**Protein abundance in budding yeast from metaphase I to metaphase II of meiosis**

SK1 yeast were synchronised in meiosis by holding them in prophase I with an estradiol-inducible NDT80 gene and then releasing them. Cells were sampled every 10 minutes from metaphase I (50 min) to metaphase II (140 min). Proteins were measured with isobaric tags in the peptide fraction left after phosphopeptide enrichment. This gives a whole-cell protein baseline for interpreting phosphorylation changes over the same interval.

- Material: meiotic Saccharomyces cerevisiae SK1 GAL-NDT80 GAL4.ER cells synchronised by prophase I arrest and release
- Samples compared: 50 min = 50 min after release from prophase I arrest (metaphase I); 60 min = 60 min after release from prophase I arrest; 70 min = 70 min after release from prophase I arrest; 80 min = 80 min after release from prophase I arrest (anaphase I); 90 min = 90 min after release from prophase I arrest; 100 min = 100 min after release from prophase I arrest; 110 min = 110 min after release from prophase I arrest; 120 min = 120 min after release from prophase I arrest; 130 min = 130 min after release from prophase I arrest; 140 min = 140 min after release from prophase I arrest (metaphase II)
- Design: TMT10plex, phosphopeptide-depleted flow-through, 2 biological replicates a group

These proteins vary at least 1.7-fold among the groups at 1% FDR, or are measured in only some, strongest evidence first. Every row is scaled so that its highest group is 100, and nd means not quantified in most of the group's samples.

| gene name | 50 min | 60 min | 70 min | 80 min | 90 min | 100 min | 110 min | 120 min | 130 min | 140 min |
| --- | --- | --- | --- | --- | --- | --- | --- | --- | --- | --- |
| PES4 | 30 | 36 | 44 | 45 | 60 | 70 | 84 | 85 | 94 | 100 |
| RRT5 | 37 | 44 | 50 | 53 | 57 | 60 | 72 | 87 | 84 | 100 |
| DON1 | 42 | 43 | 52 | 52 | 57 | 64 | 76 | 74 | 91 | 100 |
| SPS2 | 44 | 47 | 50 | 53 | 60 | 67 | 73 | 81 | 94 | 100 |
| GAL7 | 37 | 42 | 47 | 55 | 62 | 70 | 71 | 84 | 91 | 100 |
| CDA2 | 50 | 59 | 54 | 58 | 67 | 72 | 79 | 86 | 96 | 100 |

Nearly all measured proteins stay level across the transition. The few that change all rise gradually, about two- to three-fold by metaphase II. These include proteins of prospore membrane and spore wall formation such as DON1, SPS2 and CDA2, which fits continued Ndt80-driven middle meiotic gene expression.